## Aqueous humor proteome of rhesus macaques with pig corneal xenografts: surviving, rejecting and rejected grafts

Rhesus macaques received full-thickness corneal grafts from wild-type or α-1,3-galactosyltransferase knockout (GTKO) miniature pigs and were given steroids with tacrolimus and rituximab. Aqueous humor was sampled from the eye's anterior chamber in three settings: grafts that stayed clear for at least six months, grafts with a rising clinical score (rejection ongoing), and grafts scored as rejected. Aqueous humor is normally low in protein because the blood–aqueous barrier keeps most plasma proteins out, and this barrier breaks down during intraocular inflammation.

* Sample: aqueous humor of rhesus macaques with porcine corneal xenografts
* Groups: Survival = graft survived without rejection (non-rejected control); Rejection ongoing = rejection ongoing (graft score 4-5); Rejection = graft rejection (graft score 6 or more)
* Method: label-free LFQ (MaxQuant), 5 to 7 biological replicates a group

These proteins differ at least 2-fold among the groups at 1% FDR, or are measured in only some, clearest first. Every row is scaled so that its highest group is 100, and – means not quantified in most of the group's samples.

* APOA1 Apolipoprotein A-I — Survival = 6, Rejection ongoing = 73, Rejection = 100
* APOA2 Apolipoprotein A-II — Survival = 9, Rejection ongoing = 71, Rejection = 100
* PTGDS Glutathione-independent PGD synthase — Survival = 100, Rejection ongoing = 14, Rejection = 7
* DKK3 Dickkopf WNT signaling pathway inhibitor 3 — Survival = 100, Rejection ongoing = 27, Rejection = 8
* FBLN1 Fibulin-1 — Survival = 100, Rejection ongoing = 29, Rejection = 8
* SOD3 Superoxide dismutase — Survival = 100, Rejection ongoing = 19, Rejection = 9
* CLSTN1 Calsyntenin 1 — Survival = 100, Rejection ongoing = 31, Rejection = 8
* LTBP2 Latent transforming growth factor beta binding protein 2 — Survival = 100, Rejection ongoing = 19, Rejection = 10
* FBN1 Fibrillin-1 — Survival = 100, Rejection ongoing = 11, Rejection = 12
* EGK_06305 Prothrombin — Survival = 11, Rejection ongoing = 100, Rejection = 100
* ITIH4 Inter-alpha-trypsin inhibitor heavy chain 4 — Survival = 11, Rejection ongoing = 82, Rejection = 100
* EGK_01778 Opticin — Survival = 100, Rejection ongoing = 35, Rejection = 12
* EGK_07097 Amyloid beta precursor like protein 2 — Survival = 100, Rejection ongoing = 20, Rejection = 12
* IGFBP7 Insulin like growth factor binding protein 7 — Survival = 100, Rejection ongoing = 19, Rejection = 14
* NPC2 Epididymal secretory protein E1 — Survival = 100, Rejection ongoing = 26, Rejection = 13
* SERPINA3 Serpin family A member 3 — Survival = 19, Rejection ongoing = 66, Rejection = 100
* EGK_07394 Alpha-1-acid glycoprotein — Survival = 15, Rejection ongoing = 59, Rejection = 100
* CST3 Cystatin-C — Survival = 100, Rejection ongoing = 28, Rejection = 15
* EGK_18500 SERPIN domain-containing protein — Survival = 18, Rejection ongoing = 77, Rejection = 100
* CFI Complement factor I preproprotein — Survival = 22, Rejection ongoing = 88, Rejection = 100
* SOD1 Superoxide dismutase [Cu-Zn] — Survival = 100, Rejection ongoing = 17, Rejection = –
* F5 Uncharacterized protein — Survival = 100, Rejection ongoing = 16, Rejection = –
* SERPIND1 Heparin cofactor 2 — Survival = 19, Rejection ongoing = 95, Rejection = 100
* EGK_04597 Secreted frizzled-related protein 3 — Survival = 100, Rejection ongoing = 18, Rejection = –
* GPX3 Glutathione peroxidase — Survival = 100, Rejection ongoing = 28, Rejection = 22
* EGK_18478 Chromogranin-A — Survival = 100, Rejection ongoing = 25, Rejection = –
* EFEMP1 EGF containing fibulin extracellular matrix protein 1 — Survival = 100, Rejection ongoing = 32, Rejection = 26
* EGK_12191 Bradykinin — Survival = 24, Rejection ongoing = 93, Rejection = 100
* VTN Vitronectin — Survival = 30, Rejection ongoing = 77, Rejection = 100
* TGFBI Transforming growth factor-beta-induced protein ig-h3 — Survival = 100, Rejection ongoing = 57, Rejection = 27
* CDH2 Cadherin-2 — Survival = 100, Rejection ongoing = 31, Rejection = –
* HP Haptoglobin — Survival = 32, Rejection ongoing = 80, Rejection = 100
* EGK_07989 Alpha-2-antiplasmin — Survival = 31, Rejection ongoing = 85, Rejection = 100
* EGK_15808 Gc-globulin — Survival = 43, Rejection ongoing = 100, Rejection = 97

Plasma-derived proteins are highest in the rejection groups: apolipoproteins A-I and A-II, prothrombin, ITIH4, SERPINA3, alpha-1-acid glycoprotein, complement factor I and vitronectin. This pattern is expected when the blood–aqueous barrier leaks during inflammation. Proteins made locally in the eye, such as prostaglandin D synthase, DKK3, fibulin-1, opticin and cystatin C, peak in surviving grafts. Because equal protein amounts were analysed, part of their lower level with rejection may reflect dilution by plasma rather than reduced production. The surviving grafts were all from wild-type pigs, whereas the rejection groups mix wild-type and GTKO donors, and some animals were sampled at both the ongoing and the rejected stage.